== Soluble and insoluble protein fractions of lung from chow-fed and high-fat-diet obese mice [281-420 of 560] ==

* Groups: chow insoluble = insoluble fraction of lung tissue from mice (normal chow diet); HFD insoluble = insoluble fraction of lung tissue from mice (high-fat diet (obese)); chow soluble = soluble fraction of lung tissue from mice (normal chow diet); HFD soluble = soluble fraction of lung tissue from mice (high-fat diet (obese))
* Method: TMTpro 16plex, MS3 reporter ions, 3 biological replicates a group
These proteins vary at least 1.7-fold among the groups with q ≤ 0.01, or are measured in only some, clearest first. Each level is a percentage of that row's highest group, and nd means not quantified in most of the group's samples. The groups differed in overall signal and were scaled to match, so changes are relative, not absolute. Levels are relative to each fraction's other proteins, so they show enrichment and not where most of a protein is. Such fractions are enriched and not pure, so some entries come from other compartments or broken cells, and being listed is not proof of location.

* Cd200 OX-2 membrane glycoprotein — chow insoluble = 100, HFD insoluble = 79, chow soluble = 54, HFD soluble = 38
* Hprt1 Hypoxanthine-guanine phosphoribosyltransferase — chow insoluble = 100, HFD insoluble = 91, chow soluble = 60, HFD soluble = 40
* Cdc42 Cell division control protein 42 homolog — chow insoluble = 100, HFD insoluble = 96, chow soluble = 60, HFD soluble = 49
* Carhsp1 Calcium-regulated heat stable protein 1 — chow insoluble = 51, HFD insoluble = 53, chow soluble = 100, HFD soluble = 96
* Twf1 Twinfilin-1 — chow insoluble = 100, HFD insoluble = 91, chow soluble = 55, HFD soluble = 47
* Vapb Vesicle-associated membrane protein-associated protein B — chow insoluble = 91, HFD insoluble = 100, chow soluble = 54, HFD soluble = 47
* Uba2 SUMO-activating enzyme subunit 2 — chow insoluble = 45, HFD insoluble = 41, chow soluble = 95, HFD soluble = 100
* Myof Myoferlin — chow insoluble = 100, HFD insoluble = 87, chow soluble = 36, HFD soluble = 41
* Ssbp1 Single-stranded DNA-binding protein, mitochondrial — chow insoluble = 100, HFD insoluble = 98, chow soluble = 59, HFD soluble = 44
* Canx Calnexin — chow insoluble = 100, HFD insoluble = 92, chow soluble = 56, HFD soluble = 49
* Dnm1l Dynamin-1-like protein — chow insoluble = 24, HFD insoluble = 30, chow soluble = 64, HFD soluble = 100
* Pak4 Serine/threonine-protein kinase PAK 4 — chow insoluble = 49, HFD insoluble = 51, chow soluble = 100, HFD soluble = 96
* Rap2a Ras-related protein Rap-2a — chow insoluble = 48, HFD insoluble = 50, chow soluble = 93, HFD soluble = 100
* Ppp2r2a Serine/threonine-protein phosphatase 2A 55 kDa regulatory subunit B alpha isoform — chow insoluble = 50, HFD insoluble = 51, chow soluble = 92, HFD soluble = 100
* Ptpn12 Tyrosine-protein phosphatase non-receptor type 12 — chow insoluble = 46, HFD insoluble = 48, chow soluble = 87, HFD soluble = 100
* Pdcd5 Programmed cell death protein 5 — chow insoluble = 98, HFD insoluble = 100, chow soluble = 66, HFD soluble = 50
* Apoc1 Apolipoprotein C-I — chow insoluble = 40, HFD insoluble = 100, chow soluble = 37, HFD soluble = 87
* Snw1 SNW domain-containing protein 1 — chow insoluble = 49, HFD insoluble = 48, chow soluble = 86, HFD soluble = 100
* Wasl Actin nucleation-promoting factor WASL — chow insoluble = 50, HFD insoluble = 48, chow soluble = 82, HFD soluble = 100
* Atp6v1f V-type proton ATPase subunit F — chow insoluble = 100, HFD insoluble = 100, chow soluble = 58, HFD soluble = 47
* Lgals1 Galectin-1 — chow insoluble = 83, HFD insoluble = 100, chow soluble = 43, HFD soluble = 41
* Oplah 5-oxoprolinase — chow insoluble = 47, HFD insoluble = 53, chow soluble = 84, HFD soluble = 100
* G3bp2 Ras GTPase-activating protein-binding protein 2 — chow insoluble = 52, HFD insoluble = 48, chow soluble = 91, HFD soluble = 100
* Ano6 Anoctamin-6 — chow insoluble = 100, HFD insoluble = 97, chow soluble = 49, HFD soluble = 38
* Eif3a Eukaryotic translation initiation factor 3 subunit A — chow insoluble = 57, HFD insoluble = 53, chow soluble = 92, HFD soluble = 100
* Sptan1 Spectrin alpha chain, non-erythrocytic 1 — chow insoluble = 100, HFD insoluble = 95, chow soluble = 51, HFD soluble = 51
* Anxa11 Annexin A11 — chow insoluble = 87, HFD insoluble = 100, chow soluble = 46, HFD soluble = 45
* Pdia5 Protein disulfide-isomerase A5 — chow insoluble = 39, HFD insoluble = 36, chow soluble = 100, HFD soluble = 96
* Lrrc1 Leucine-rich repeat-containing protein 1 — chow insoluble = 47, HFD insoluble = 50, chow soluble = 75, HFD soluble = 100
* Hsbp1 Heat shock factor-binding protein 1 — chow insoluble = 90, HFD insoluble = 100, chow soluble = 55, HFD soluble = 49
* Ndufs7 NADH dehydrogenase [ubiquinone] iron-sulfur protein 7, mitochondrial — chow insoluble = 76, HFD insoluble = 100, chow soluble = 39, HFD soluble = 41
* Plbd1 Phospholipase B-like 1 — chow insoluble = 50, HFD insoluble = 48, chow soluble = 94, HFD soluble = 100
* Mmp9 Matrix metalloproteinase-9 — chow insoluble = 100, HFD insoluble = 37, chow soluble = 47, HFD soluble = 31
* Nqo2 Ribosyldihydronicotinamide dehydrogenase [quinone] — chow insoluble = 47, HFD insoluble = 50, chow soluble = 88, HFD soluble = 100
* Prdx3 Thioredoxin-dependent peroxide reductase, mitochondrial — chow insoluble = 53, HFD insoluble = 51, chow soluble = 91, HFD soluble = 100
* Adsl Adenylosuccinate lyase — chow insoluble = 54, HFD insoluble = 52, chow soluble = 94, HFD soluble = 100
* Prelp Prolargin — chow insoluble = 87, HFD insoluble = 100, chow soluble = 37, HFD soluble = 47
* Sri Sorcin — chow insoluble = 94, HFD insoluble = 100, chow soluble = 48, HFD soluble = 45
* Enoph1 Enolase-phosphatase E1 — chow insoluble = 51, HFD insoluble = 50, chow soluble = 85, HFD soluble = 100
* Hacd3 Very-long-chain (3R)-3-hydroxyacyl-CoA dehydratase 3 — chow insoluble = 99, HFD insoluble = 100, chow soluble = 50, HFD soluble = 42
* Chmp4b Charged multivesicular body protein 4b — chow insoluble = 93, HFD insoluble = 100, chow soluble = 48, HFD soluble = 48
* Cs Citrate synthase, mitochondrial — chow insoluble = 52, HFD insoluble = 46, chow soluble = 86, HFD soluble = 100
* Uba3 NEDD8-activating enzyme E1 catalytic subunit — chow insoluble = 44, HFD insoluble = 44, chow soluble = 82, HFD soluble = 100
* Acads Short-chain specific acyl-CoA dehydrogenase, mitochondrial — chow insoluble = 45, HFD insoluble = 47, chow soluble = 76, HFD soluble = 100
* Slc25a13 Electrogenic aspartate/glutamate antiporter SLC25A13, mitochondrial — chow insoluble = 69, HFD insoluble = 100, chow soluble = 38, HFD soluble = 40
* Aldh4a1 Delta-1-pyrroline-5-carboxylate dehydrogenase, mitochondrial — chow insoluble = 61, HFD insoluble = 50, chow soluble = 99, HFD soluble = 100
* Apoa1 Apolipoprotein A-I — chow insoluble = 61, HFD insoluble = 100, chow soluble = 41, HFD soluble = 50
* Rpl9 Large ribosomal subunit protein uL6 — chow insoluble = 100, HFD insoluble = 91, chow soluble = 55, HFD soluble = 52
* Actg1/Actb Actin, cytoplasmic 2 — chow insoluble = 98, HFD insoluble = 100, chow soluble = 57, HFD soluble = 50
* Fah Fumarylacetoacetase — chow insoluble = 55, HFD insoluble = 50, chow soluble = 100, HFD soluble = 91
* Rpl30 Large ribosomal subunit protein eL30 — chow insoluble = 100, HFD insoluble = 95, chow soluble = 59, HFD soluble = 50
* Actn2 Alpha-actinin-2 — chow insoluble = 50, HFD insoluble = 100, chow soluble = 36, HFD soluble = 57
* Etfdh Electron transfer flavoprotein-ubiquinone oxidoreductase, mitochondrial — chow insoluble = 45, HFD insoluble = 51, chow soluble = 85, HFD soluble = 100
* Gstt1 Glutathione S-transferase theta-1 — chow insoluble = 49, HFD insoluble = 51, chow soluble = 79, HFD soluble = 100
* Cetn2 Centrin-2 — chow insoluble = 80, HFD insoluble = 100, chow soluble = 45, HFD soluble = 50
* Farsa Phenylalanine--tRNA ligase alpha subunit — chow insoluble = 53, HFD insoluble = 58, chow soluble = 87, HFD soluble = 100
* Uap1l1 UDP-N-acetylhexosamine pyrophosphorylase-like protein 1 — chow insoluble = 52, HFD insoluble = 54, chow soluble = 94, HFD soluble = 100
* Slc4a1 Band 3 anion transport protein — chow insoluble = 93, HFD insoluble = 100, chow soluble = 50, HFD soluble = 44
* Tbc1d9b TBC1 domain family member 9B — chow insoluble = 44, HFD insoluble = 39, chow soluble = 97, HFD soluble = 100
* Oat Ornithine aminotransferase, mitochondrial — chow insoluble = 59, HFD insoluble = 52, chow soluble = 94, HFD soluble = 100
* Ca4 Carbonic anhydrase 4 — chow insoluble = 100, HFD insoluble = 97, chow soluble = 47, HFD soluble = 42
* Tmsb10/Tmsb4x Thymosin beta-10 — chow insoluble = 100, HFD insoluble = 82, chow soluble = 51, HFD soluble = 40
* Pgm2 Phosphopentomutase — chow insoluble = 53, HFD insoluble = 55, chow soluble = 88, HFD soluble = 100
* Rbbp9 Serine hydrolase RBBP9 — chow insoluble = 51, HFD insoluble = 53, chow soluble = 84, HFD soluble = 100
* Cops5 COP9 signalosome complex subunit 5 — chow insoluble = 51, HFD insoluble = 55, chow soluble = 93, HFD soluble = 100
* Pitpna Phosphatidylinositol transfer protein alpha isoform — chow insoluble = 43, HFD insoluble = 45, chow soluble = 95, HFD soluble = 100
* Cpne3 Copine-3 — chow insoluble = 91, HFD insoluble = 100, chow soluble = 50, HFD soluble = 46
* Fn3krp Ketosamine-3-kinase — chow insoluble = 48, HFD insoluble = 47, chow soluble = 100, HFD soluble = 95
* Hadhb Trifunctional enzyme subunit beta, mitochondrial — chow insoluble = 53, HFD insoluble = 64, chow soluble = 76, HFD soluble = 100
* Pdcd6 Programmed cell death protein 6 — chow insoluble = 97, HFD insoluble = 100, chow soluble = 46, HFD soluble = 55
* Egfr Epidermal growth factor receptor — chow insoluble = 56, HFD insoluble = 33, chow soluble = 100, HFD soluble = 93
* Septin7 Septin-7 — chow insoluble = 100, HFD insoluble = 96, chow soluble = 61, HFD soluble = 52
* Clta Clathrin light chain A — chow insoluble = 100, HFD insoluble = 90, chow soluble = 61, HFD soluble = 49
* Cyp2b9 Cytochrome P450 2B9 — chow insoluble = 54, HFD insoluble = 57, chow soluble = 89, HFD soluble = 100
* Eif2s1 Eukaryotic translation initiation factor 2 subunit 1 — chow insoluble = 100, HFD insoluble = 88, chow soluble = 44, HFD soluble = 40
* Ddost Dolichyl-diphosphooligosaccharide--protein glycosyltransferase 48 kDa subunit — chow insoluble = 94, HFD insoluble = 100, chow soluble = 43, HFD soluble = 50
* Mtx2 Metaxin-2 — chow insoluble = 74, HFD insoluble = 100, chow soluble = 47, HFD soluble = 45
* Lyve1 Lymphatic vessel endothelial hyaluronic acid receptor 1 — chow insoluble = 100, HFD insoluble = 52, chow soluble = 74, HFD soluble = 44
* Ddrgk1 DDRGK domain-containing protein 1 — chow insoluble = 52, HFD insoluble = 61, chow soluble = 92, HFD soluble = 100
* Dars1 Aspartate--tRNA ligase, cytoplasmic — chow insoluble = 51, HFD insoluble = 52, chow soluble = 92, HFD soluble = 100
* Rps13 Small ribosomal subunit protein uS15 — chow insoluble = 51, HFD insoluble = 50, chow soluble = 93, HFD soluble = 100
* Mat2a S-adenosylmethionine synthase isoform type-2 — chow insoluble = 58, HFD insoluble = 55, chow soluble = 100, HFD soluble = 99
* Hnrnpll Heterogeneous nuclear ribonucleoprotein L-like — chow insoluble = 47, HFD insoluble = 45, chow soluble = 94, HFD soluble = 100
* Nipsnap2 Protein NipSnap homolog 2 — chow insoluble = 53, HFD insoluble = 53, chow soluble = 92, HFD soluble = 100
* Tpm1 Tropomyosin alpha-1 chain — chow insoluble = 56, HFD insoluble = 100, chow soluble = 38, HFD soluble = 42
* Csk Tyrosine-protein kinase CSK — chow insoluble = 37, HFD insoluble = 37, chow soluble = 94, HFD soluble = 100
* Sf3a3 Splicing factor 3A subunit 3 — chow insoluble = 100, HFD insoluble = 81, chow soluble = 61, HFD soluble = 41
* Pacs1 Phosphofurin acidic cluster sorting protein 1 — chow insoluble = 53, HFD insoluble = 52, chow soluble = 91, HFD soluble = 100
* Daam1 Disheveled-associated activator of morphogenesis 1 — chow insoluble = 47, HFD insoluble = 46, chow soluble = 83, HFD soluble = 100
* Efnb1 Ephrin-B1 — chow insoluble = 45, HFD insoluble = 48, chow soluble = 85, HFD soluble = 100
* Ufc1 Ubiquitin-fold modifier-conjugating enzyme 1 — chow insoluble = 52, HFD insoluble = 44, chow soluble = 75, HFD soluble = 100
* Plvap Plasmalemma vesicle-associated protein — chow insoluble = 100, HFD insoluble = 74, chow soluble = 70, HFD soluble = 50
* Rcn3 Reticulocalbin-3 — chow insoluble = 50, HFD insoluble = 39, chow soluble = 77, HFD soluble = 100
* F12 Coagulation factor XII — chow insoluble = 38, HFD insoluble = 50, chow soluble = 85, HFD soluble = 100
* S100a8 Protein S100-A8 — chow insoluble = 77, HFD insoluble = 30, chow soluble = 100, HFD soluble = 34
* Ppp2r5c Serine/threonine-protein phosphatase 2A 56 kDa regulatory subunit gamma isoform — chow insoluble = 54, HFD insoluble = 54, chow soluble = 92, HFD soluble = 100
* Celf2 CUGBP Elav-like family member 2 — chow insoluble = 59, HFD insoluble = 56, chow soluble = 89, HFD soluble = 100
* Dnajb4 DnaJ homolog subfamily B member 4 — chow insoluble = 100, HFD insoluble = 100, chow soluble = 60, HFD soluble = 53
* Arl8a/Arl8b ADP-ribosylation factor-like protein 8A — chow insoluble = 100, HFD insoluble = 81, chow soluble = 79, HFD soluble = 44
* Sptbn1 Spectrin beta chain, non-erythrocytic 1 — chow insoluble = 100, HFD insoluble = 95, chow soluble = 56, HFD soluble = 55
* Csrp1 Cysteine and glycine-rich protein 1 — chow insoluble = 49, HFD insoluble = 52, chow soluble = 87, HFD soluble = 100
* Acadvl Very long-chain specific acyl-CoA dehydrogenase, mitochondrial — chow insoluble = 56, HFD insoluble = 74, chow soluble = 69, HFD soluble = 100
* Mmut Methylmalonyl-CoA mutase, mitochondrial — chow insoluble = 62, HFD insoluble = 55, chow soluble = 91, HFD soluble = 100
* Cldn18 Claudin-18 — chow insoluble = 87, HFD insoluble = 100, chow soluble = 42, HFD soluble = 40
* Serpinb1a Leukocyte elastase inhibitor A — chow insoluble = 55, HFD insoluble = 56, chow soluble = 100, HFD soluble = 92
* Cstf2/Cstf2t Cleavage stimulation factor subunit 2 — chow insoluble = 54, HFD insoluble = 58, chow soluble = 81, HFD soluble = 100
* Sorbs3 Vinexin — chow insoluble = 49, HFD insoluble = 52, chow soluble = 84, HFD soluble = 100
* Atp2a2 Sarcoplasmic/endoplasmic reticulum calcium ATPase 2 — chow insoluble = 55, HFD insoluble = 100, chow soluble = 43, HFD soluble = 54
* Ank1 Ankyrin-1 — chow insoluble = 100, HFD insoluble = 99, chow soluble = 56, HFD soluble = 53
* Atp5f1d ATP synthase F(1) complex subunit delta, mitochondrial — chow insoluble = 69, HFD insoluble = 100, chow soluble = 46, HFD soluble = 49
* Cdc42ep4 Cdc42 effector protein 4 — chow insoluble = 54, HFD insoluble = 62, chow soluble = 85, HFD soluble = 100
* Cryl1 Lambda-crystallin homolog — chow insoluble = 52, HFD insoluble = 54, chow soluble = 100, HFD soluble = 91
* Ppa1 Inorganic pyrophosphatase — chow insoluble = 54, HFD insoluble = 52, chow soluble = 100, HFD soluble = 97
* Selenop Selenoprotein P — chow insoluble = 48, HFD insoluble = 78, chow soluble = 87, HFD soluble = 100
* Lamp3 Lysosome-associated membrane glycoprotein 3 — chow insoluble = 57, HFD insoluble = 63, chow soluble = 100, HFD soluble = 89
* Rigi Antiviral innate immune response receptor RIG-I — chow insoluble = 51, HFD insoluble = 58, chow soluble = 80, HFD soluble = 100
* Psmb1 Proteasome subunit beta type-1 — chow insoluble = 51, HFD insoluble = 52, chow soluble = 91, HFD soluble = 100
* Gstk1 Glutathione S-transferase kappa 1 — chow insoluble = 60, HFD insoluble = 56, chow soluble = 95, HFD soluble = 100
* Ahcy Adenosylhomocysteinase — chow insoluble = 53, HFD insoluble = 56, chow soluble = 89, HFD soluble = 100
* Slc34a2/Slc34a1 Sodium-dependent phosphate transport protein 2B — chow insoluble = 99, HFD insoluble = 100, chow soluble = 51, HFD soluble = 45
* Sbds Ribosome maturation protein SBDS — chow insoluble = 90, HFD insoluble = 100, chow soluble = 54, HFD soluble = 97
* Dpysl3 Dihydropyrimidinase-related protein 3 — chow insoluble = 57, HFD insoluble = 56, chow soluble = 94, HFD soluble = 100
* Ppp3ca/Ppp3cc/Ppp3cb Protein phosphatase 3 catalytic subunit alpha — chow insoluble = 57, HFD insoluble = 56, chow soluble = 98, HFD soluble = 100
* Ptgs1 Prostaglandin G/H synthase 1 — chow insoluble = 53, HFD insoluble = 55, chow soluble = 97, HFD soluble = 100
* Cyfip1 Cytoplasmic FMR1-interacting protein 1 — chow insoluble = 58, HFD insoluble = 58, chow soluble = 90, HFD soluble = 100
* Paics Bifunctional phosphoribosylaminoimidazole carboxylase/phosphoribosylaminoimidazole succinocarboxamide synthetase — chow insoluble = 59, HFD insoluble = 54, chow soluble = 89, HFD soluble = 100
* Elob Elongin-B — chow insoluble = 100, HFD insoluble = 97, chow soluble = 68, HFD soluble = 53
* Cdh13 Cadherin-13 — chow insoluble = 100, HFD insoluble = 88, chow soluble = 53, HFD soluble = 50
* Lbr Delta(14)-sterol reductase LBR — chow insoluble = 100, HFD insoluble = 99, chow soluble = 60, HFD soluble = 49
* Acsl1 Long-chain-fatty-acid--CoA ligase 1 — chow insoluble = 53, HFD insoluble = 64, chow soluble = 72, HFD soluble = 100
* Rbmxl1 RNA binding motif protein, X-linked-like-1 — chow insoluble = 88, HFD insoluble = 100, chow soluble = 57, HFD soluble = 57
* Mapk3 Mitogen-activated protein kinase 3 — chow insoluble = 54, HFD insoluble = 54, chow soluble = 88, HFD soluble = 100
* Maoa Amine oxidase [flavin-containing] A — chow insoluble = 84, HFD insoluble = 100, chow soluble = 51, HFD soluble = 53
* Add1 Alpha-adducin — chow insoluble = 94, HFD insoluble = 100, chow soluble = 56, HFD soluble = 52
* Efemp1 EGF-containing fibulin-like extracellular matrix protein 1 — chow insoluble = 100, HFD insoluble = 95, chow soluble = 42, HFD soluble = 47
* Fkbp1a Peptidyl-prolyl cis-trans isomerase FKBP1A — chow insoluble = 44, HFD insoluble = 49, chow soluble = 83, HFD soluble = 100
* Tecr Very-long-chain enoyl-CoA reductase — chow insoluble = 38, HFD insoluble = 36, chow soluble = 72, HFD soluble = 100
* Pfkl ATP-dependent 6-phosphofructokinase, liver type — chow insoluble = 54, HFD insoluble = 61, chow soluble = 77, HFD soluble = 100
* Hk2 Hexokinase-2 — chow insoluble = 79, HFD insoluble = 100, chow soluble = 49, HFD soluble = 36
* Nrbp1 Nuclear receptor-binding protein — chow insoluble = 57, HFD insoluble = 56, chow soluble = 86, HFD soluble = 100